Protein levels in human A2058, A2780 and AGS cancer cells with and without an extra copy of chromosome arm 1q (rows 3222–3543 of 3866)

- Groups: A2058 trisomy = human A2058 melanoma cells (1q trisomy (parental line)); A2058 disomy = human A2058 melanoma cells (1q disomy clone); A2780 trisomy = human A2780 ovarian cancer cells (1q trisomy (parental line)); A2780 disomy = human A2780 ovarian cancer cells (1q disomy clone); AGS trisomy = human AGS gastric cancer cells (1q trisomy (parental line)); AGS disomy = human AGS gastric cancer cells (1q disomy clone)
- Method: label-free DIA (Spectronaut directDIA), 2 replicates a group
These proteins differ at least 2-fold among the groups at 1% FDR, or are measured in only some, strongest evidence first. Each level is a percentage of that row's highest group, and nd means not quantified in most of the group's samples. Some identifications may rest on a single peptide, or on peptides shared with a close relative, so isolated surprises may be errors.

Gene	Protein	A2058 trisomy	A2058 disomy	A2780 trisomy	A2780 disomy	AGS trisomy	AGS disomy
TOLLIP	Toll-interacting protein	83	100	42	53	87	87
R3HDM1	R3H domain-containing protein 1	65	66	86	100	46	40
MT-ND2	NADH-ubiquinone oxidoreductase chain 2	40	61	100	60	46	28
FHL3	Four and a half LIM domains protein 3	41	62	100	89	54	71
LIG1	DNA ligase 1	69	49	75	57	100	99
KIDINS220	Kinase D-interacting substrate of 220 kDa	75	63	100	75	65	47
ALDOA	Fructose-bisphosphate aldolase A	77	89	49	52	93	100
ANAPC7	Anaphase-promoting complex subunit 7	100	92	77	81	54	47
PARP1	Poly [ADP-ribose] polymerase 1	97	66	100	55	60	45
MBD1	Methyl-CpG-binding domain protein 1	48	100	87	42	26	50
ROBO1	Roundabout homolog 1	54	31	79	100	32	28
ZNG1B	Zinc-regulated GTPase metalloprotein activator 1B	40	47	51	62	92	100
CTF1	Cardiotrophin-1	nd	nd	100	100	53	43
KGD4	Alpha-ketoglutarate dehydrogenase component 4	59	65	34	48	96	100
FKBP1A	Peptidyl-prolyl cis-trans isomerase FKBP1A	57	62	37	41	88	100
FBXO45	F-box/SPRY domain-containing protein 1	32	60	72	71	100	87
AKR1A1	Aldo-keto reductase family 1 member A1	89	99	50	64	100	94
TNFRSF19	Tumor necrosis factor receptor superfamily member 19	100	35	nd	nd	nd	nd
GATD1	Glutamine amidotransferase-like class 1 domain-containing protein 1	71	77	74	100	49	62
EIF1AX	Eukaryotic translation initiation factor 1A, X-chromosomal	38	51	42	53	80	100
USP22	Ubiquitin carboxyl-terminal hydrolase 22	60	58	89	100	56	46
RAD51C	DNA repair protein RAD51 homolog 3	44	68	92	100	65	61
MRPL52	Large ribosomal subunit protein mL52	66	100	48	38	73	77
RALY	RNA-binding protein Raly	51	54	50	50	96	100
ADNP2	Activity-dependent neuroprotector homeobox protein 2	61	93	100	73	32	33
AARSD1	Alanyl-tRNA editing protein Aarsd1	95	100	64	53	53	49
UBQLN2	Ubiquilin-2	69	58	90	100	45	45
PRCC	Proline-rich protein PRCC	65	42	100	55	77	60
AGAP1	Arf-GAP with GTPase, ANK repeat and PH domain-containing protein 1	74	71	42	31	100	95
TMEM41B	Transmembrane protein 41B	45	49	70	72	100	96
SUPT7L	STAGA complex 65 subunit gamma	62	51	100	87	55	46
HOXB7	Homeobox protein Hox-B7	82	100	69	33	nd	nd
ASB9	Ankyrin repeat and SOCS box protein 9	100	49	42	nd	38	39
ARL6	ADP-ribosylation factor-like protein 6	92	100	83	65	53	41
KIAA1143	Uncharacterized protein KIAA1143	47	42	86	100	74	68
MAP3K4	Mitogen-activated protein kinase kinase kinase 4	87	99	100	69	55	49
TPPP	Tubulin polymerization-promoting protein	100	27	nd	nd	39	43
B4GALT7	Beta-1,4-galactosyltransferase 7	47	100	36	56	50	52
CYRIB	CYFIP-related Rac1 interactor B	100	90	52	50	83	80
CARS2	Probable cysteine--tRNA ligase, mitochondrial	86	88	70	49	100	85
FBXL20	F-box/LRR-repeat protein 20	63	100	98	72	42	41
BAG3	BAG family molecular chaperone regulator 3	82	100	49	60	64	85
GFPT1	Glutamine--fructose-6-phosphate aminotransferase [isomerizing] 1	54	53	47	60	100	90
ACTR1A	Alpha-centractin	65	62	46	61	83	100
BLTP3B	Bridge-like lipid transfer protein family member 3B	51	36	77	100	34	55
POLD3	DNA polymerase delta subunit 3	53	46	100	78	64	51
KIFC3	Kinesin-like protein KIFC3	77	100	nd	nd	28	40
LIG4	DNA ligase 4	81	100	40	50	59	72
RAB5A	Ras-related protein Rab-5A	88	100	41	50	73	90
ELMOD2	ELMO domain-containing protein 2	66	85	100	81	36	36
TUBB2B	Tubulin beta-2B chain	44	51	53	56	96	100
ABI2	Abl interactor 2	63	53	100	91	41	47
CYREN	Cell cycle regulator of non-homologous end joining	100	95	65	66	64	49
STK11IP	Serine/threonine-protein kinase 11-interacting protein	59	56	79	100	45	38
CLN3	Battenin	83	100	44	44	43	48
SLC46A3	Lysosomal proton-coupled steroid conjugate and bile acid symporter SLC46A3	62	100	nd	39	nd	nd
NDUFB5	NADH dehydrogenase [ubiquinone] 1 beta subcomplex subunit 5, mitochondrial	76	75	100	84	48	50
ARFIP1	Arfaptin-1	87	92	46	49	100	93
TUBB4B	Tubulin beta-4B chain	79	80	44	49	85	100
TADA3	Transcriptional adapter 3	48	39	100	94	36	33
RCC2	Protein RCC2	63	50	63	66	100	99
SLC1A5	Neutral amino acid transporter B(0)	59	70	76	45	88	100
MAP2K1	Dual specificity mitogen-activated protein kinase kinase 1	66	81	43	52	83	100
MTMR1	Phosphatidylinositol-3-phosphate phosphatase MTMR1	60	48	88	96	100	99
PUDP	Pseudouridine-5'-phosphatase	69	77	91	100	39	nd
SAMD4B	Protein Smaug homolog 2	49	54	99	100	80	83
ENAH	Protein enabled homolog	86	44	80	60	100	62
GSTZ1	Maleylacetoacetate isomerase	54	52	68	100	40	63
FEM1B	Protein fem-1 homolog B	97	100	45	50	60	72
C19orf25	UPF0449 protein C19orf25	49	55	76	91	82	100
PPP2R5B	Serine/threonine-protein phosphatase 2A 56 kDa regulatory subunit beta isoform	42	63	51	63	89	100
HECTD4	Probable E3 ubiquitin-protein ligase HECTD4	50	37	79	100	63	58
ARHGAP21	Rho GTPase-activating protein 21	82	51	51	46	100	89
PPP3CB	Serine/threonine-protein phosphatase 2B catalytic subunit beta isoform	59	48	100	98	62	51
PIK3R2	Phosphatidylinositol 3-kinase regulatory subunit beta	100	98	58	80	50	44
VPS8	Vacuolar protein sorting-associated protein 8 homolog	81	76	83	100	50	44
LUZP1	Leucine zipper protein 1	80	91	50	52	77	100
KDELR3	ER lumen protein-retaining receptor 3	53	100	44	74	66	98
TRPC4AP	Short transient receptor potential channel 4-associated protein	47	36	53	64	97	100
ABHD10	Palmitoyl-protein thioesterase ABHD10, mitochondrial	100	86	50	59	78	78
TMEM222	Transmembrane protein 222	57	100	57	61	36	48
TRAF4	TNF receptor-associated factor 4	75	nd	38	49	100	83
ATP5PF	ATP synthase peripheral stalk subunit F6, mitochondrial	75	58	100	93	46	51
AGK	Acylglycerol kinase, mitochondrial	97	100	83	90	49	62
LMF2	Lipase maturation factor 2	89	100	40	32	55	72
TSNAX	Translin-associated protein X	100	73	63	59	59	50
PGRMC1	Membrane-associated progesterone receptor component 1	32	46	100	49	43	55
DES	Desmin	41	30	70	100	nd	nd
NDUFAF5	Arginine-hydroxylase NDUFAF5, mitochondrial	100	71	88	79	42	49
PGM2	Phosphopentomutase	87	100	49	53	82	70
USP28	Ubiquitin carboxyl-terminal hydrolase 28	79	69	100	44	93	92
TSPY2/TSPY3/TSPY4/…	Testis-specific Y-encoded protein 2	100	37	nd	nd	nd	nd
PECR	Peroxisomal trans-2-enoyl-CoA reductase	59	60	84	100	32	34
FNBP1	Formin-binding protein 1	60	51	96	100	69	49
ERICH1	Glutamate-rich protein 1	49	49	82	100	41	44
LRRC8A	Volume-regulated anion channel subunit LRRC8A	100	89	48	55	72	95
CORO7	Coronin-7	100	49	83	74	81	92
AZI2	5-azacytidine-induced protein 2	64	93	100	100	40	39
CRTC2	CREB-regulated transcription coactivator 2	100	59	87	60	69	35
EIF5	Eukaryotic translation initiation factor 5	54	50	54	58	77	100
RNF138	E3 ubiquitin-protein ligase RNF138	100	61	100	87	29	34
UHRF1	E3 ubiquitin-protein ligase UHRF1	47	55	100	64	70	53
TAOK1	Serine/threonine-protein kinase TAO1	46	53	84	90	100	99
TSPO	Translocator protein	43	47	45	50	100	91
CIAO1	Probable cytosolic iron-sulfur protein assembly protein CIAO1	83	100	48	48	58	59
LAMC2	Laminin subunit gamma-2	53	42	45	39	100	98
CLIC4	Chloride intracellular channel protein 4	98	100	44	46	60	67
RHOT2	Mitochondrial Rho GTPase 2	81	100	50	46	76	82
GNAQ	Guanine nucleotide-binding protein G(q) subunit alpha	71	79	59	45	100	76
MTPN	Myotrophin	100	100	46	44	42	41
ARPC2	Actin-related protein 2/3 complex subunit 2	74	82	48	57	100	100
OSBPL5	Oxysterol-binding protein-related protein 5	78	100	84	62	32	37
CEP72	Centrosomal protein of 72 kDa	63	62	78	100	43	37
ZFC3H1	Zinc finger C3H1 domain-containing protein	53	62	100	74	37	46
TBRG4	FAST kinase domain-containing protein 4	100	81	67	72	44	47
TRIM36	E3 ubiquitin-protein ligase TRIM36	30	nd	nd	nd	100	90
UBL5	Ubiquitin-like protein 5	42	41	59	71	93	100
COP1	E3 ubiquitin-protein ligase COP1	56	37	100	73	99	53
IRF4	Interferon regulatory factor 4	100	34	nd	nd	nd	nd
KNSTRN	Small kinetochore-associated protein	68	46	94	100	72	65
SESN2	Sestrin-2	53	44	86	100	84	100
IMP3	U3 small nucleolar ribonucleoprotein protein IMP3	66	61	100	97	55	50
NDUFA3	NADH dehydrogenase [ubiquinone] 1 alpha subcomplex subunit 3	53	43	97	100	56	63
RAVER1	Ribonucleoprotein PTB-binding 1	50	52	100	90	67	52
ZBTB25	Zinc finger and BTB domain-containing protein 25	96	100	47	44	61	58
CAMK1	Calcium/calmodulin-dependent protein kinase type 1	56	36	70	100	32	34
SPATA20	Spermatogenesis-associated protein 20	81	100	38	72	100	67
KCMF1	E3 ubiquitin-protein ligase KCMF1	76	100	36	51	68	65
CCNT2	Cyclin-T2	42	32	100	63	67	47
CDIPT	CDP-diacylglycerol--inositol 3-phosphatidyltransferase	52	56	45	53	78	100
HTRA2	Serine protease HTRA2, mitochondrial	100	97	47	50	61	76
ATP13A3	Polyamine-transporting ATPase 13A3	42	73	69	62	100	89
PTDSS1	Phosphatidylserine synthase 1	82	100	51	38	33	47
HMGCL	Hydroxymethylglutaryl-CoA lyase, mitochondrial	75	100	47	60	82	94
PANK1	Pantothenate kinase 1	56	43	91	85	100	99
ABCB10	ATP-binding cassette sub-family B member 10, mitochondrial	100	57	86	44	70	61
TIMM10	Mitochondrial import inner membrane translocase subunit Tim10	100	93	74	93	51	48
SYNRG	Synergin gamma	66	45	73	85	100	94
BPTF	Nucleosome-remodeling factor subunit BPTF	53	58	100	77	43	45
FCHO2	F-BAR domain only protein 2	50	54	48	54	96	100
USP1	Ubiquitin carboxyl-terminal hydrolase 1	83	68	100	72	57	43
UBL7	Ubiquitin-like protein 7	78	54	96	100	51	49
SYNE2	Nesprin-2	57	34	57	34	100	90
BRCA2	Breast cancer type 2 susceptibility protein	56	57	100	77	35	56
FBXO21	F-box only protein 21	46	42	60	55	100	82
GIT2	ARF GTPase-activating protein GIT2	100	88	44	46	52	59
RYBP	RING1 and YY1-binding protein	55	43	77	73	83	100
JTB	Protein JTB	84	87	39	47	98	100
C19orf12	Protein C19orf12	81	78	44	58	96	100
WDR59	GATOR2 complex protein WDR59	69	54	81	100	46	42
CLK2	Dual specificity protein kinase CLK2	45	43	100	57	70	43
SNX15	Sorting nexin-15	47	58	81	98	90	100
GTF3C4	General transcription factor 3C polypeptide 4	58	49	100	90	56	54
CTU1	Cytoplasmic tRNA 2-thiolation protein 1	85	100	57	55	55	42
MAP7D3	MAP7 domain-containing protein 3	56	100	97	79	42	41
FAM32A	Protein FAM32A	43	42	98	100	63	59
GPAM	Glycerol-3-phosphate acyltransferase 1, mitochondrial	97	100	52	48	33	34
TMA7	Translation machinery-associated protein 7	42	66	49	43	70	100
ZBTB7A	Zinc finger and BTB domain-containing protein 7A	62	100	37	36	46	45
B4GALT6	Beta-1,4-galactosyltransferase 6	100	73	89	82	40	42
CDS2	Phosphatidate cytidylyltransferase 2	30	32	45	38	70	100
THADA	tRNA (32-2'-O)-methyltransferase regulator THADA	73	85	90	100	57	47
GK/GK3	Glycerol kinase	100	96	87	70	50	48
PRAMEF22/PRAMEF19/PRAMEF18	PRAME family member 22	89	62	99	100	57	42
KANSL3	KAT8 regulatory NSL complex subunit 3	96	100	91	75	45	48
ORC1	Origin recognition complex subunit 1	59	68	87	100	52	43
RFK	Riboflavin kinase	59	58	28	38	79	100
CCND2	G1/S-specific cyclin-D2	nd	nd	45	31	100	75
TMEM179B	Transmembrane protein 179B	89	91	50	52	100	74
CHD2	Chromodomain-helicase-DNA-binding protein 2	37	44	53	55	100	85
PNMA8A	Paraneoplastic antigen-like protein 8A	nd	nd	51	100	nd	30
BSDC1	BSD domain-containing protein 1	45	57	31	50	87	100
ERCC6	Chimeric ERCC6-PGBD3 protein	70	100	45	38	49	50
AXIN1	Axin-1	61	31	73	55	100	65
DMAC2L	ATP synthase subunit s, mitochondrial	57	47	58	60	100	84
HEATR5A	HEAT repeat-containing protein 5A	64	42	46	46	100	69
RPS6KA3	Ribosomal protein S6 kinase alpha-3	90	89	81	100	53	47
ATP7B	Copper-transporting ATPase 2	nd	nd	61	100	40	36
UGT1A6	UDP-glucuronosyltransferase 1A6	42	38	55	38	100	74
CLDND1	Claudin domain-containing protein 1	68	100	69	60	47	51
SSB	Lupus La protein	51	43	88	100	78	75
KDM3A	Lysine-specific demethylase 3A	59	43	100	96	53	55
POLR1B	DNA-directed RNA polymerase I subunit RPA2	100	92	68	64	51	47
CCDC137	Coiled-coil domain-containing protein 137	39	39	100	87	54	48
OXR1	Oxidation resistance protein 1	83	62	100	67	44	55
SPC24	Kinetochore protein Spc24	45	47	100	71	80	60
CDK4	Cyclin-dependent kinase 4	100	96	71	87	53	44
SIPA1L1	Signal-induced proliferation-associated 1-like protein 1	54	100	33	52	84	55
ECT2	Protein ECT2	48	53	58	54	100	79
TRAPPC13	Trafficking protein particle complex subunit 13	88	76	80	100	49	47
ZNF687	Zinc finger protein 687	65	49	100	62	69	53
PLP1	Myelin proteolipid protein	100	43	nd	nd	nd	nd
EYA1	Protein phosphatase EYA1	86	34	nd	nd	100	nd
FAM111A	Serine protease FAM111A	88	100	41	51	64	37
ZNF106	Zinc finger protein 106	52	37	85	100	76	70
DYNLRB1	Dynein light chain roadblock-type 1	54	63	47	57	95	100
GCDH	Glutaryl-CoA dehydrogenase, mitochondrial	71	58	90	100	47	54
AP3S1	AP-3 complex subunit sigma-1	50	50	60	71	84	100
TMEM109	Voltage-gated monoatomic cation channel TMEM109	83	100	73	50	33	33
KMT2B	Histone-lysine N-methyltransferase 2B	37	42	59	57	100	94
USP3	Ubiquitin carboxyl-terminal hydrolase 3	67	71	59	50	100	62
LIN9	Protein lin-9 homolog	66	63	100	65	86	47
BORCS6	BLOC-1-related complex subunit 6	61	46	68	100	68	61
H1-10	Histone H1.10	39	37	100	66	78	61
SEPTIN9	Septin-9	100	84	49	57	74	67
CNOT6L	CCR4-NOT transcription complex subunit 6-like	56	46	72	71	98	100
PRPSAP2	Phosphoribosyl pyrophosphate synthase-associated protein 2	59	47	89	100	62	57
ENDOG	Endonuclease G, mitochondrial	43	41	55	100	52	38
GLTP	Glycolipid transfer protein	79	87	49	73	90	100
RASSF8	Ras association domain-containing protein 8	65	100	38	42	nd	nd
LIN7A	Protein lin-7 homolog A	44	38	100	83	48	64
MAP3K20	Mitogen-activated protein kinase kinase kinase 20	44	66	62	47	100	90
HAUS8	HAUS augmin-like complex subunit 8	80	73	100	98	40	48
KDM8	Bifunctional peptidase and arginyl-hydroxylase JMJD5	50	41	98	100	nd	55
VPS72	Vacuolar protein sorting-associated protein 72 homolog	71	58	100	72	44	51
KHDC4	KH homology domain-containing protein 4	89	76	100	82	46	64
GNB1	Guanine nucleotide-binding protein G(I)/G(S)/G(T) subunit beta-1	71	94	42	50	83	100
TMEM97	Sigma intracellular receptor 2	100	35	84	59	45	60
VARS2	Valine--tRNA ligase, mitochondrial	79	92	89	100	50	46
AP2S1	AP-2 complex subunit sigma	41	58	49	51	96	100
ESCO2	N-acetyltransferase ESCO2	88	48	100	66	53	31
CARNMT1	Carnosine N-methyltransferase	46	53	100	93	66	61
ALKBH4	Alpha-ketoglutarate-dependent dioxygenase alkB homolog 4	98	93	84	100	52	40
NUCKS1	Nuclear ubiquitous casein and cyclin-dependent kinase substrate 1	58	46	100	56	94	73
SLC23A2	Solute carrier family 23 member 2	100	70	40	38	58	52
NME2P1	Putative nucleoside diphosphate kinase	78	50	66	100	46	38
NIPA1	Magnesium transporter NIPA1	56	40	64	30	94	100
LBR	Delta(14)-sterol reductase LBR	68	47	100	33	85	73
TUBGCP5	Gamma-tubulin complex component 5	59	57	90	100	43	47
ACP6	Lysophosphatidic acid phosphatase type 6	100	55	80	78	31	32
ANAPC13	Anaphase-promoting complex subunit 13	66	48	91	100	55	55
YES1	Tyrosine-protein kinase Yes	56	50	65	55	87	100
CXorf38	Uncharacterized protein CXorf38	93	100	50	66	44	60
ADISSP	Adipose-secreted signaling protein	51	50	48	52	100	85
C6orf89	Bombesin receptor-activated protein C6orf89	80	100	67	34	43	62
NEURL4	Neuralized-like protein 4	82	100	67	70	47	41
GSK3A	Glycogen synthase kinase-3 alpha	47	48	46	52	97	100
UBE2D1/UBE2D4	Ubiquitin-conjugating enzyme E2 D1	77	100	46	76	89	92
ARPIN	Arpin	73	63	100	93	44	43
FKRP	Ribitol 5-phosphate transferase FKRP	47	76	75	65	100	100
NDUFB8	NADH dehydrogenase [ubiquinone] 1 beta subcomplex subunit 8, mitochondrial	46	41	100	87	60	63
KIF21A	Kinesin-like protein KIF21A	52	47	70	69	87	100
LMBRD2	G-protein coupled receptor-associated protein LMBRD2	100	98	43	nd	56	59
TAPBPL	Tapasin-related protein	30	100	nd	nd	nd	nd
HELZ	Probable helicase with zinc finger domain	93	66	100	88	50	50
LSM7	U6 snRNA-associated Sm-like protein LSm7	53	46	100	97	65	73
PPFIBP2	Liprin-beta-2	35	nd	nd	nd	100	79
PKIG	cAMP-dependent protein kinase inhibitor gamma	59	39	56	100	57	62
SPCS1	Signal peptidase complex subunit 1	59	100	45	39	69	77
POLE3	DNA polymerase epsilon subunit 3	87	100	93	83	50	51
TRIM4	E3 ubiquitin-protein ligase TRIM4	80	100	46	49	56	42
ASAP2	Arf-GAP with SH3 domain, ANK repeat and PH domain-containing protein 2	66	75	43	38	100	98
PFDN2	Prefoldin subunit 2	65	55	100	82	56	49
ATG2B	Autophagy-related protein 2 homolog B	69	53	48	41	99	100
PEAK1	Inactive tyrosine-protein kinase PEAK1	59	41	56	54	100	52
MZT2A	Mitotic-spindle organizing protein 2A	81	73	35	36	87	100
MRM2	rRNA methyltransferase 2, mitochondrial	100	71	63	58	50	48
EVI5	Ecotropic viral integration site 5 protein homolog	85	46	91	100	98	91
PPP2R2A	Serine/threonine-protein phosphatase 2A 55 kDa regulatory subunit B alpha isoform	77	65	45	53	96	100
PTPRS	Receptor-type tyrosine-protein phosphatase S	37	51	100	51	nd	nd
GFER	FAD-linked sulfhydryl oxidase ALR	72	100	39	53	67	75
WFS1	Wolframin	35	39	51	45	78	100
KDM6A	Lysine-specific demethylase 6A	58	44	100	72	80	85
TM7SF2	Delta(14)-sterol reductase TM7SF2	43	55	35	31	89	100
MYBBP1A	Myb-binding protein 1A	80	100	51	48	53	57
SYS1	Protein SYS1 homolog	70	72	41	45	99	100
CDK5RAP2	CDK5 regulatory subunit-associated protein 2	98	100	79	97	49	33
NDUFS6	NADH dehydrogenase [ubiquinone] iron-sulfur protein 6, mitochondrial	61	49	87	100	66	63
UQCC2	Ubiquinol-cytochrome c reductase complex assembly factor 2	93	100	49	50	63	65
RANBP6	Ran-binding protein 6	76	100	47	63	66	82
FOXO3	Forkhead box protein O3	54	61	55	45	68	100
RETREG3	Reticulophagy regulator 3	78	100	55	41	54	72
TMEM43	Transmembrane protein 43	51	100	49	34	67	99
BDH2	Dehydrogenase/reductase SDR family member 6	96	100	50	53	77	78
PJA2	E3 ubiquitin-protein ligase Praja-2	43	36	80	100	50	54
C4BPA	C4b-binding protein alpha chain	68	100	37	44	55	82
SIKE1	Suppressor of IKBKE 1	42	51	81	100	69	69
TRAPPC5	Trafficking protein particle complex subunit 5	48	57	83	95	100	88
GPRIN1	G protein-regulated inducer of neurite outgrowth 1	54	45	100	93	75	66
CAND2	Cullin-associated NEDD8-dissociated protein 2	64	49	100	97	nd	nd
EPC2	Enhancer of polycomb homolog 2	76	100	89	74	44	40
TUBA4A	Tubulin alpha-4A chain	64	81	36	37	79	100
SLC18B1	MFS-type transporter SLC18B1	40	35	100	58	35	36
STAT5A	Signal transducer and activator of transcription 5A	100	86	51	53	56	48
TMEM167A	Protein kish-A	58	100	72	69	38	38
LITAF	Lipopolysaccharide-induced tumor necrosis factor-alpha factor	90	100	41	40	38	52
RAB6C	Ras-related protein Rab-6C	88	53	100	92	35	nd
OSBPL9	Oxysterol-binding protein-related protein 9	79	80	45	100	69	83
CD320	CD320 antigen	69	67	100	80	48	59
MAN1B1	Endoplasmic reticulum mannosyl-oligosaccharide 1,2-alpha-mannosidase	78	100	40	47	64	65
SEPHS2	Selenide, water dikinase 2	67	69	36	44	100	89
GALNT11	Polypeptide N-acetylgalactosaminyltransferase 11	64	39	97	100	nd	nd
ARHGEF18	Rho guanine nucleotide exchange factor 18	56	74	45	50	76	100
TTF2	Transcription termination factor 2	66	58	87	100	50	62
FBXW9	F-box/WD repeat-containing protein 9	77	62	89	100	50	40
WDR47	WD repeat-containing protein 47	65	43	60	72	83	100
EPHA1	Ephrin type-A receptor 1	nd	47	nd	nd	96	100
SLC25A21	Mitochondrial 2-oxodicarboxylate carrier	68	60	100	46	32	43
LYRM7	Complex III assembly factor LYRM7	100	86	68	73	39	41
COQ7	NADPH-dependent 3-demethoxyubiquinone 3-hydroxylase, mitochondrial	47	37	100	81	48	48
CLU	Clusterin	nd	100	55	70	nd	34
KIAA0930	Uncharacterized protein KIAA0930	76	36	73	97	93	100
ZDHHC3	Palmitoyltransferase ZDHHC3	43	53	54	58	94	100
PDE6D	Retinal rod rhodopsin-sensitive cGMP 3',5'-cyclic phosphodiesterase subunit delta	92	49	86	95	81	100
MNT	Max-binding protein MNT	84	61	100	92	62	37
RFXANK	DNA-binding protein RFXANK	65	48	100	99	44	53
DMD	Dystrophin	71	68	91	39	100	71
UEVLD	Ubiquitin-conjugating enzyme E2 variant 3	89	90	80	100	51	47
KIF3B	Kinesin-like protein KIF3B	68	68	46	50	100	90
ERMP1	Endoplasmic reticulum metallopeptidase 1	46	82	42	36	87	100
MIIP	Migration and invasion-inhibitory protein	41	31	84	100	52	86
UBE2G1	Ubiquitin-conjugating enzyme E2 G1	57	56	97	100	46	43
KANSL1	KAT8 regulatory NSL complex subunit 1	100	97	69	63	40	38
RDH11	Retinol dehydrogenase 11	81	100	49	32	72	80
CDC42SE2	CDC42 small effector protein 2	37	40	56	49	84	100
VPS37C	Vacuolar protein sorting-associated protein 37C	61	60	100	85	53	44
POLE4	DNA polymerase epsilon subunit 4	85	100	76	70	42	46
CYP20A1	Cytochrome P450 20A1	50	61	100	83	42	38
BECN1	Beclin-1	100	77	81	92	52	44
MARK3	MAP/microtubule affinity-regulating kinase 3	50	50	85	84	93	100
ZFYVE1	Zinc finger FYVE domain-containing protein 1	69	77	34	41	82	100
TMEM33	Transmembrane protein 33	76	100	49	35	53	73